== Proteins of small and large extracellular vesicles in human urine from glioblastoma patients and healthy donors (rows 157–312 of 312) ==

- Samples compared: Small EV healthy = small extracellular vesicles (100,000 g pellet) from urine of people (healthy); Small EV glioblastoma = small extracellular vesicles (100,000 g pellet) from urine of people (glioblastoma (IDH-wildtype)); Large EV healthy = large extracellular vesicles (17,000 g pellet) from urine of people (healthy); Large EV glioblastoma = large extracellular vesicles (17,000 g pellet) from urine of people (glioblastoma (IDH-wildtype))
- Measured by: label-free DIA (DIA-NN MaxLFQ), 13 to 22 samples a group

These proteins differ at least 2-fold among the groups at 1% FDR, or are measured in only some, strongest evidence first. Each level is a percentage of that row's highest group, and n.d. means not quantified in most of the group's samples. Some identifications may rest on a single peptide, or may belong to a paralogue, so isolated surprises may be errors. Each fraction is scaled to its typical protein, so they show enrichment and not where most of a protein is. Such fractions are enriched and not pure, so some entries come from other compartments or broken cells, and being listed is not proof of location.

- FCGR1A, High affinity immunoglobulin gamma Fc receptor I [Small EV healthy = 14, Small EV glioblastoma = 48, Large EV healthy = n.d., Large EV glioblastoma = 100]
- XPO1, Exportin-1 [Small EV healthy = 26, Small EV glioblastoma = 30, Large EV healthy = 58, Large EV glioblastoma = 100]
- RTN4, Reticulon-4 [Small EV healthy = 20, Small EV glioblastoma = 55, Large EV healthy = 100, Large EV glioblastoma = 98]
- MELTF, Melanotransferrin [Small EV healthy = 100, Small EV glioblastoma = 60, Large EV healthy = 22, Large EV glioblastoma = 18]
- NAIP, Baculoviral IAP repeat-containing protein 1 [Small EV healthy = 23, Small EV glioblastoma = 12, Large EV healthy = 72, Large EV glioblastoma = 100]
- ANXA1, Annexin A1 [Small EV healthy = 100, Small EV glioblastoma = 14, Large EV healthy = 35, Large EV glioblastoma = 12]
- UBR1, E3 ubiquitin-protein ligase UBR1 [Small EV healthy = 18, Small EV glioblastoma = 13, Large EV healthy = n.d., Large EV glioblastoma = 100]
- PDCD6, Programmed cell death protein 6 [Small EV healthy = 100, Small EV glioblastoma = 53, Large EV healthy = 30, Large EV glioblastoma = 21]
- TMEM106B, Transmembrane protein 106B [Small EV healthy = 89, Small EV glioblastoma = 100, Large EV healthy = 18, Large EV glioblastoma = n.d.]
- LRP2, Low-density lipoprotein receptor-related protein 2 [Small EV healthy = 83, Small EV glioblastoma = 100, Large EV healthy = 23, Large EV glioblastoma = 43]
- KRT14, Keratin, type I cytoskeletal 14 [Small EV healthy = 16, Small EV glioblastoma = 17, Large EV healthy = 35, Large EV glioblastoma = 100]
- RAB21, Ras-related protein Rab-21 [Small EV healthy = 100, Small EV glioblastoma = 80, Large EV healthy = 43, Large EV glioblastoma = 35]
- GCC2, GRIP and coiled-coil domain-containing protein 2 [Small EV healthy = 16, Small EV glioblastoma = 16, Large EV healthy = 100, Large EV glioblastoma = 87]
- MVB12B, Multivesicular body subunit 12B [Small EV healthy = 100, Small EV glioblastoma = 56, Large EV healthy = 23, Large EV glioblastoma = n.d.]
- NRAS, GTPase NRas [Small EV healthy = 100, Small EV glioblastoma = 73, Large EV healthy = 26, Large EV glioblastoma = n.d.]
- KRT2, Keratin, type II cytoskeletal 2 epidermal [Small EV healthy = 25, Small EV glioblastoma = 22, Large EV healthy = 86, Large EV glioblastoma = 100]
- RDX, Radixin [Small EV healthy = 100, Small EV glioblastoma = 67, Large EV healthy = 41, Large EV glioblastoma = 34]
- PICALM, Phosphatidylinositol-binding clathrin assembly protein [Small EV healthy = 100, Small EV glioblastoma = 85, Large EV healthy = 29, Large EV glioblastoma = n.d.]
- EHD4, EH domain-containing protein 4 [Small EV healthy = 100, Small EV glioblastoma = 74, Large EV healthy = 45, Large EV glioblastoma = 29]
- ETFB, Electron transfer flavoprotein subunit beta [Small EV healthy = 18, Small EV glioblastoma = 26, Large EV healthy = 54, Large EV glioblastoma = 100]
- TNC, Tenascin [Small EV healthy = 16, Small EV glioblastoma = 16, Large EV healthy = 100, Large EV glioblastoma = 100]
- VPS25, Vacuolar protein-sorting-associated protein 25 [Small EV healthy = 100, Small EV glioblastoma = 65, Large EV healthy = 26, Large EV glioblastoma = 22]
- LMAN1, Protein ERGIC-53 [Small EV healthy = 20, Small EV glioblastoma = 37, Large EV healthy = 57, Large EV glioblastoma = 100]
- RAC1, Ras-related C3 botulinum toxin substrate 1 [Small EV healthy = 100, Small EV glioblastoma = 85, Large EV healthy = 37, Large EV glioblastoma = n.d.]
- ABHD14B, Putative protein-lysine deacylase ABHD14B [Small EV healthy = 95, Small EV glioblastoma = 100, Large EV healthy = 60, Large EV glioblastoma = 33]
- NAGA, Alpha-N-acetylgalactosaminidase [Small EV healthy = 18, Small EV glioblastoma = 60, Large EV healthy = 44, Large EV glioblastoma = 100]
- DSP, Desmoplakin [Small EV healthy = 18, Small EV glioblastoma = 23, Large EV healthy = 69, Large EV glioblastoma = 100]
- ITCH, E3 ubiquitin-protein ligase Itchy homolog [Small EV healthy = 100, Small EV glioblastoma = 76, Large EV healthy = 24, Large EV glioblastoma = n.d.]
- LGALS8, Galectin-8 [Small EV healthy = 100, Small EV glioblastoma = 77, Large EV healthy = 29, Large EV glioblastoma = 47]
- TFG, Protein TFG [Small EV healthy = 100, Small EV glioblastoma = 88, Large EV healthy = 18, Large EV glioblastoma = n.d.]
- AIF1L, Allograft inflammatory factor 1-like [Small EV healthy = 100, Small EV glioblastoma = 60, Large EV healthy = 56, Large EV glioblastoma = 29]
- CAPN5, Calpain-5 [Small EV healthy = 100, Small EV glioblastoma = 73, Large EV healthy = 45, Large EV glioblastoma = 36]
- KRT5, Keratin, type II cytoskeletal 5 [Small EV healthy = 21, Small EV glioblastoma = 17, Large EV healthy = 66, Large EV glioblastoma = 100]
- MAP4, Microtubule-associated protein 4 [Small EV healthy = 16, Small EV glioblastoma = 35, Large EV healthy = 66, Large EV glioblastoma = 100]
- LAMP2, Lysosome-associated membrane glycoprotein 2 [Small EV healthy = 80, Small EV glioblastoma = 100, Large EV healthy = 29, Large EV glioblastoma = 22]
- IGHG2, Immunoglobulin heavy constant gamma 2 [Small EV healthy = 30, Small EV glioblastoma = 100, Large EV healthy = 15, Large EV glioblastoma = 43]
- FH, Fumarate hydratase, mitochondrial [Small EV healthy = 20, Small EV glioblastoma = 29, Large EV healthy = 74, Large EV glioblastoma = 100]
- VBP1, Prefoldin subunit 3 [Small EV healthy = 37, Small EV glioblastoma = 28, Large EV healthy = 100, Large EV glioblastoma = n.d.]
- ACSS2, Acetyl-coenzyme A synthetase, cytoplasmic [Small EV healthy = 20, Small EV glioblastoma = 23, Large EV healthy = 100, Large EV glioblastoma = n.d.]
- ANO6, Anoctamin-6 [Small EV healthy = 100, Small EV glioblastoma = 64, Large EV healthy = 38, Large EV glioblastoma = 29]
- SFXN1, Sideroflexin-1 [Small EV healthy = n.d., Small EV glioblastoma = 20, Large EV healthy = 100, Large EV glioblastoma = 91]
- LAMTOR3, Ragulator complex protein LAMTOR3 [Small EV healthy = 88, Small EV glioblastoma = 100, Large EV healthy = 27, Large EV glioblastoma = n.d.]
- AZGP1, Zinc-alpha-2-glycoprotein [Small EV healthy = 17, Small EV glioblastoma = 67, Large EV healthy = 66, Large EV glioblastoma = 100]
- SRPK2, SRSF protein kinase 2 [Small EV healthy = n.d., Small EV glioblastoma = 22, Large EV healthy = n.d., Large EV glioblastoma = 100]
- FLNA, Filamin-A [Small EV healthy = 25, Small EV glioblastoma = 28, Large EV healthy = 76, Large EV glioblastoma = 100]
- KRT1, Keratin, type II cytoskeletal 1 [Small EV healthy = 26, Small EV glioblastoma = 20, Large EV healthy = 90, Large EV glioblastoma = 100]
- SRC, Proto-oncogene tyrosine-protein kinase Src [Small EV healthy = 100, Small EV glioblastoma = 80, Large EV healthy = 53, Large EV glioblastoma = 37]
- CRB2, Protein crumbs homolog 2 [Small EV healthy = 100, Small EV glioblastoma = 94, Large EV healthy = 28, Large EV glioblastoma = n.d.]
- PLSCR1, Phospholipid scramblase 1 [Small EV healthy = 97, Small EV glioblastoma = 100, Large EV healthy = 54, Large EV glioblastoma = 32]
- RALGAPB, Ral GTPase-activating protein subunit beta [Small EV healthy = 16, Small EV glioblastoma = 17, Large EV healthy = 87, Large EV glioblastoma = 100]
- ANPEP, Aminopeptidase N [Small EV healthy = 100, Small EV glioblastoma = 79, Large EV healthy = 40, Large EV glioblastoma = 20]
- SLC44A1, Choline transporter-like protein 1 [Small EV healthy = 87, Small EV glioblastoma = 100, Large EV healthy = 30, Large EV glioblastoma = 34]
- HLA-B, HLA class I histocompatibility antigen, B alpha chain [Small EV healthy = 85, Small EV glioblastoma = 100, Large EV healthy = 33, Large EV glioblastoma = 29]
- SHTN1, Shootin-1 [Small EV healthy = 100, Small EV glioblastoma = 72, Large EV healthy = 40, Large EV glioblastoma = 27]
- HRNR, Hornerin [Small EV healthy = 20, Small EV glioblastoma = 23, Large EV healthy = 58, Large EV glioblastoma = 100]
- RPL6, Large ribosomal subunit protein eL6 [Small EV healthy = 16, Small EV glioblastoma = 42, Large EV healthy = 21, Large EV glioblastoma = 100]
- SNCG, Gamma-synuclein [Small EV healthy = 100, Small EV glioblastoma = 57, Large EV healthy = 44, Large EV glioblastoma = 24]
- RPL29, Large ribosomal subunit protein eL29 [Small EV healthy = 20, Small EV glioblastoma = 100, Large EV healthy = n.d., Large EV glioblastoma = 75]
- SLC17A5, Sialin [Small EV healthy = 100, Small EV glioblastoma = 66, Large EV healthy = 27, Large EV glioblastoma = n.d.]
- SNF8, Vacuolar-sorting protein SNF8 [Small EV healthy = 100, Small EV glioblastoma = 61, Large EV healthy = 23, Large EV glioblastoma = n.d.]
- KRAS, GTPase KRas [Small EV healthy = 100, Small EV glioblastoma = 93, Large EV healthy = 27, Large EV glioblastoma = n.d.]
- TMED7, Transmembrane emp24 domain-containing protein 7 [Small EV healthy = 19, Small EV glioblastoma = 53, Large EV healthy = 60, Large EV glioblastoma = 100]
- MSN, Moesin [Small EV healthy = 100, Small EV glioblastoma = 84, Large EV healthy = 44, Large EV glioblastoma = 41]
- ACP2, Lysosomal acid phosphatase [Small EV healthy = 100, Small EV glioblastoma = 78, Large EV healthy = 35, Large EV glioblastoma = 32]
- ALDH3B1, Aldehyde dehydrogenase family 3 member B1 [Small EV healthy = 100, Small EV glioblastoma = 54, Large EV healthy = 50, Large EV glioblastoma = 31]
- SERBP1, SERPINE1 mRNA-binding protein 1 [Small EV healthy = 56, Small EV glioblastoma = 36, Large EV healthy = 23, Large EV glioblastoma = 100]
- MFN2, Mitofusin-2 [Small EV healthy = 100, Small EV glioblastoma = 52, Large EV healthy = 20, Large EV glioblastoma = 32]
- IFT172, Intraflagellar transport protein 172 homolog [Small EV healthy = 44, Small EV glioblastoma = 35, Large EV healthy = 100, Large EV glioblastoma = 62]
- DHRS4, Dehydrogenase/reductase SDR family member 4 [Small EV healthy = 28, Small EV glioblastoma = 27, Large EV healthy = 100, Large EV glioblastoma = n.d.]
- EZR, Ezrin [Small EV healthy = 100, Small EV glioblastoma = 58, Large EV healthy = 45, Large EV glioblastoma = 35]
- BTN2A1, Butyrophilin subfamily 2 member A1 [Small EV healthy = 27, Small EV glioblastoma = 34, Large EV healthy = 100, Large EV glioblastoma = n.d.]
- NF1, Neurofibromin [Small EV healthy = 32, Small EV glioblastoma = 45, Large EV healthy = 100, Large EV glioblastoma = n.d.]
- RAB34, Ras-related protein Rab-34 [Small EV healthy = 100, Small EV glioblastoma = 75, Large EV healthy = 34, Large EV glioblastoma = n.d.]
- PACSIN2, Protein kinase C and casein kinase substrate in neurons protein 2 [Small EV healthy = 100, Small EV glioblastoma = 79, Large EV healthy = 37, Large EV glioblastoma = 46]
- BPGM, Bisphosphoglycerate mutase [Small EV healthy = 21, Small EV glioblastoma = 23, Large EV healthy = 37, Large EV glioblastoma = 100]
- TMEM256, Transmembrane protein 256 [Small EV healthy = 32, Small EV glioblastoma = 24, Large EV healthy = 100, Large EV glioblastoma = 85]
- CALB1, Calbindin [Small EV healthy = 100, Small EV glioblastoma = 45, Large EV healthy = 36, Large EV glioblastoma = 22]
- NDUFAF4, NADH dehydrogenase [ubiquinone] 1 alpha subcomplex assembly factor 4 [Small EV healthy = n.d., Small EV glioblastoma = 21, Large EV healthy = 100, Large EV glioblastoma = n.d.]
- RP2, Protein XRP2 [Small EV healthy = 100, Small EV glioblastoma = 92, Large EV healthy = 53, Large EV glioblastoma = 41]
- CDC42, Cell division control protein 42 homolog [Small EV healthy = 100, Small EV glioblastoma = 75, Large EV healthy = 61, Large EV glioblastoma = 42]
- PPIA, Peptidyl-prolyl cis-trans isomerase A [Small EV healthy = 100, Small EV glioblastoma = 74, Large EV healthy = 63, Large EV glioblastoma = 43]
- TOM1L1, TOM1-like protein 1 [Small EV healthy = 100, Small EV glioblastoma = 78, Large EV healthy = 41, Large EV glioblastoma = 47]
- TMEM192, Transmembrane protein 192 [Small EV healthy = 100, Small EV glioblastoma = 83, Large EV healthy = 31, Large EV glioblastoma = 42]
- HPX, Hemopexin [Small EV healthy = 22, Small EV glioblastoma = 56, Large EV healthy = 32, Large EV glioblastoma = 100]
- NEDD4L, E3 ubiquitin-protein ligase NEDD4-like [Small EV healthy = 100, Small EV glioblastoma = 85, Large EV healthy = 28, Large EV glioblastoma = n.d.]
- GNAI1, Guanine nucleotide-binding protein G(i) subunit alpha-1 [Small EV healthy = 100, Small EV glioblastoma = 42, Large EV healthy = 78, Large EV glioblastoma = 34]
- FGA, Fibrinogen alpha chain [Small EV healthy = 23, Small EV glioblastoma = 62, Large EV healthy = 54, Large EV glioblastoma = 100]
- EFNB1, Ephrin-B1 [Small EV healthy = 85, Small EV glioblastoma = 100, Large EV healthy = 29, Large EV glioblastoma = 24]
- NAP1L4, Nucleosome assembly protein 1-like 4 [Small EV healthy = 30, Small EV glioblastoma = 27, Large EV healthy = 47, Large EV glioblastoma = 100]
- APP, Amyloid-beta precursor protein [Small EV healthy = 28, Small EV glioblastoma = 34, Large EV healthy = 85, Large EV glioblastoma = 100]
- RHOC, Rho-related GTP-binding protein RhoC [Small EV healthy = 100, Small EV glioblastoma = 77, Large EV healthy = 37, Large EV glioblastoma = 33]
- CARS2, Probable cysteine--tRNA ligase, mitochondrial [Small EV healthy = 24, Small EV glioblastoma = 56, Large EV healthy = 68, Large EV glioblastoma = 100]
- P2RX4, P2X purinoceptor 4 [Small EV healthy = 80, Small EV glioblastoma = 100, Large EV healthy = 29, Large EV glioblastoma = n.d.]
- RAB5B, Ras-related protein Rab-5B [Small EV healthy = 100, Small EV glioblastoma = 80, Large EV healthy = 57, Large EV glioblastoma = 40]
- TSPAN3, Tetraspanin-3 [Small EV healthy = 100, Small EV glioblastoma = 82, Large EV healthy = 24, Large EV glioblastoma = n.d.]
- TOLLIP, Toll-interacting protein [Small EV healthy = 100, Small EV glioblastoma = 66, Large EV healthy = 44, Large EV glioblastoma = 39]
- RAB32, Ras-related protein Rab-32 [Small EV healthy = 100, Small EV glioblastoma = 90, Large EV healthy = 30, Large EV glioblastoma = n.d.]
- SALL2, Sal-like protein 2 [Small EV healthy = 100, Small EV glioblastoma = 71, Large EV healthy = 27, Large EV glioblastoma = 32]
- SSH3, Protein phosphatase Slingshot homolog 3 [Small EV healthy = 39, Small EV glioblastoma = 46, Large EV healthy = 30, Large EV glioblastoma = 100]
- ADIRF, Adipogenesis regulatory factor [Small EV healthy = 100, Small EV glioblastoma = 61, Large EV healthy = 38, Large EV glioblastoma = 32]
- PLLP, Plasmolipin [Small EV healthy = 100, Small EV glioblastoma = 83, Large EV healthy = 35, Large EV glioblastoma = 32]
- PROM1, Prominin-1 [Small EV healthy = 100, Small EV glioblastoma = 49, Large EV healthy = n.d., Large EV glioblastoma = n.d.]
- IGSF8, Immunoglobulin superfamily member 8 [Small EV healthy = 92, Small EV glioblastoma = 100, Large EV healthy = 33, Large EV glioblastoma = 43]
- NECTIN2, Nectin-2 [Small EV healthy = 55, Small EV glioblastoma = 100, Large EV healthy = 30, Large EV glioblastoma = 31]
- LRPPRC, Leucine-rich PPR motif-containing protein, mitochondrial [Small EV healthy = 26, Small EV glioblastoma = 25, Large EV healthy = 66, Large EV glioblastoma = 100]
- GNAI3, Guanine nucleotide-binding protein G(i) subunit alpha-3 [Small EV healthy = 100, Small EV glioblastoma = 67, Large EV healthy = 65, Large EV glioblastoma = 47]
- NCKAP1, Nck-associated protein 1 [Small EV healthy = 100, Small EV glioblastoma = 79, Large EV healthy = 46, Large EV glioblastoma = 40]
- LAMTOR1, Ragulator complex protein LAMTOR1 [Small EV healthy = 73, Small EV glioblastoma = 100, Large EV healthy = 27, Large EV glioblastoma = 30]
- ITGB1, Integrin beta-1 [Small EV healthy = 90, Small EV glioblastoma = 100, Large EV healthy = 58, Large EV glioblastoma = 43]
- RPL13, Large ribosomal subunit protein eL13 [Small EV healthy = 30, Small EV glioblastoma = 100, Large EV healthy = 37, Large EV glioblastoma = 98]
- MYH10, Myosin-10 [Small EV healthy = 33, Small EV glioblastoma = 47, Large EV healthy = 68, Large EV glioblastoma = 100]
- RRAS2, Ras-related protein R-Ras2 [Small EV healthy = 100, Small EV glioblastoma = 65, Large EV healthy = 50, Large EV glioblastoma = 40]
- CRABP2, Cellular retinoic acid-binding protein 2 [Small EV healthy = 100, Small EV glioblastoma = 55, Large EV healthy = 42, Large EV glioblastoma = n.d.]
- ANO8, Anoctamin-8 [Small EV healthy = 35, Small EV glioblastoma = 31, Large EV healthy = n.d., Large EV glioblastoma = 100]
- PLG, Plasminogen [Small EV healthy = 29, Small EV glioblastoma = 100, Large EV healthy = 45, Large EV glioblastoma = 86]
- GGT1, Glutathione hydrolase 1 proenzyme [Small EV healthy = 100, Small EV glioblastoma = 59, Large EV healthy = 43, Large EV glioblastoma = 29]
- PDIA3, Protein disulfide-isomerase A3 [Small EV healthy = 32, Small EV glioblastoma = 58, Large EV healthy = 55, Large EV glioblastoma = 100]
- KIF13B, Kinesin-like protein KIF13B [Small EV healthy = 31, Small EV glioblastoma = 44, Large EV healthy = 70, Large EV glioblastoma = 100]
- RHOA, Transforming protein RhoA [Small EV healthy = 100, Small EV glioblastoma = 80, Large EV healthy = 88, Large EV glioblastoma = 47]
- TMA7, Translation machinery-associated protein 7 [Small EV healthy = 100, Small EV glioblastoma = 77, Large EV healthy = 36, Large EV glioblastoma = n.d.]
- AQP1, Aquaporin-1 [Small EV healthy = 100, Small EV glioblastoma = 40, Large EV healthy = 33, Large EV glioblastoma = 50]
- LACTB2, Endoribonuclease LACTB2 [Small EV healthy = 37, Small EV glioblastoma = 32, Large EV healthy = 100, Large EV glioblastoma = n.d.]
- PLD3, 5'-3' exonuclease PLD3 [Small EV healthy = 81, Small EV glioblastoma = 100, Large EV healthy = 34, Large EV glioblastoma = 46]
- CSTB, Cystatin-B [Small EV healthy = 100, Small EV glioblastoma = 48, Large EV healthy = 35, Large EV glioblastoma = 42]
- ARF3, ADP-ribosylation factor 3 [Small EV healthy = 100, Small EV glioblastoma = 67, Large EV healthy = 54, Large EV glioblastoma = 42]
- GLRX, Glutaredoxin-1 [Small EV healthy = 100, Small EV glioblastoma = 64, Large EV healthy = 53, Large EV glioblastoma = 39]
- TMEM30A, Cell cycle control protein 50A [Small EV healthy = 100, Small EV glioblastoma = 89, Large EV healthy = 45, Large EV glioblastoma = n.d.]
- KRIT1, Krev interaction trapped protein 1 [Small EV healthy = 100, Small EV glioblastoma = 78, Large EV healthy = 49, Large EV glioblastoma = 37]
- HRAS, GTPase HRas [Small EV healthy = 100, Small EV glioblastoma = 64, Large EV healthy = 35, Large EV glioblastoma = n.d.]
- PTGR2, Prostaglandin reductase 2 [Small EV healthy = 54, Small EV glioblastoma = 45, Large EV healthy = 100, Large EV glioblastoma = 86]
- RHOB, Rho-related GTP-binding protein RhoB [Small EV healthy = 100, Small EV glioblastoma = 73, Large EV healthy = 42, Large EV glioblastoma = 42]
- ADRM1, Proteasomal ubiquitin receptor ADRM1 [Small EV healthy = 35, Small EV glioblastoma = 41, Large EV healthy = 56, Large EV glioblastoma = 100]
- RSRC2, Arginine/serine-rich coiled-coil protein 2 [Small EV healthy = 100, Small EV glioblastoma = 37, Large EV healthy = n.d., Large EV glioblastoma = n.d.]
- RHOG, Rho-related GTP-binding protein RhoG [Small EV healthy = 100, Small EV glioblastoma = 67, Large EV healthy = 49, Large EV glioblastoma = 35]
- LRRC57, Leucine-rich repeat-containing protein 57 [Small EV healthy = 100, Small EV glioblastoma = 68, Large EV healthy = 41, Large EV glioblastoma = 36]
- PI4KA, Phosphatidylinositol 4-kinase alpha [Small EV healthy = 40, Small EV glioblastoma = 38, Large EV healthy = 100, Large EV glioblastoma = 59]
- RPL13A, Large ribosomal subunit protein uL13 [Small EV healthy = 38, Small EV glioblastoma = 100, Large EV healthy = 92, Large EV glioblastoma = 78]
- ZC3H7A, Zinc finger CCCH domain-containing protein 7A [Small EV healthy = 100, Small EV glioblastoma = 49, Large EV healthy = n.d., Large EV glioblastoma = n.d.]
- CRK, Adapter molecule crk [Small EV healthy = 100, Small EV glioblastoma = 75, Large EV healthy = 38, Large EV glioblastoma = 43]
- CFAP20, Cilia- and flagella-associated protein 20 [Small EV healthy = 100, Small EV glioblastoma = 46, Large EV healthy = n.d., Large EV glioblastoma = n.d.]
- PLAA, Phospholipase A-2-activating protein [Small EV healthy = 37, Small EV glioblastoma = 45, Large EV healthy = 91, Large EV glioblastoma = 100]
- GLG1, Golgi apparatus protein 1 [Small EV healthy = 41, Small EV glioblastoma = 39, Large EV healthy = 68, Large EV glioblastoma = 100]
- SLC15A2, Solute carrier family 15 member 2 [Small EV healthy = 100, Small EV glioblastoma = 91, Large EV healthy = 38, Large EV glioblastoma = n.d.]
- PLCB1, 1-phosphatidylinositol 4,5-bisphosphate phosphodiesterase beta-1 [Small EV healthy = 82, Small EV glioblastoma = 43, Large EV healthy = 100, Large EV glioblastoma = n.d.]
- DNAJC5, DnaJ homolog subfamily C member 5 [Small EV healthy = 100, Small EV glioblastoma = 69, Large EV healthy = 41, Large EV glioblastoma = n.d.]
- RPS14, Small ribosomal subunit protein uS11 [Small EV healthy = 40, Small EV glioblastoma = 100, Large EV healthy = 61, Large EV glioblastoma = 76]
- GNA11, Guanine nucleotide-binding protein subunit alpha-11 [Small EV healthy = 100, Small EV glioblastoma = 61, Large EV healthy = 48, Large EV glioblastoma = 42]
- CALM3, Calmodulin-3 [Small EV healthy = 100, Small EV glioblastoma = 64, Large EV healthy = 79, Large EV glioblastoma = 48]
- ANXA2, Annexin A2 [Small EV healthy = 100, Small EV glioblastoma = 68, Large EV healthy = 43, Large EV glioblastoma = 49]
- HEBP1, Heme-binding protein 1 [Small EV healthy = 100, Small EV glioblastoma = 68, Large EV healthy = 68, Large EV glioblastoma = 48]
- MOB1B, MOB kinase activator 1B [Small EV healthy = 100, Small EV glioblastoma = 61, Large EV healthy = 61, Large EV glioblastoma = 46]
- EXOC8, Exocyst complex component 8 [Small EV healthy = 58, Small EV glioblastoma = 47, Large EV healthy = 100, Large EV glioblastoma = n.d.]
- PIP4K2C, Phosphatidylinositol 5-phosphate 4-kinase type-2 gamma [Small EV healthy = 64, Small EV glioblastoma = 46, Large EV healthy = 100, Large EV glioblastoma = 90]
- PTP4A2, Protein tyrosine phosphatase type IVA 2 [Small EV healthy = 100, Small EV glioblastoma = 74, Large EV healthy = 50, Large EV glioblastoma = n.d.]
- ARF6, ADP-ribosylation factor 6 [Small EV healthy = 100, Small EV glioblastoma = 53, Large EV healthy = 47, Large EV glioblastoma = 53]
- BST1, ADP-ribosyl cyclase/cyclic ADP-ribose hydrolase 2 [Small EV healthy = 100, Small EV glioblastoma = 49, Large EV healthy = n.d., Large EV glioblastoma = n.d.]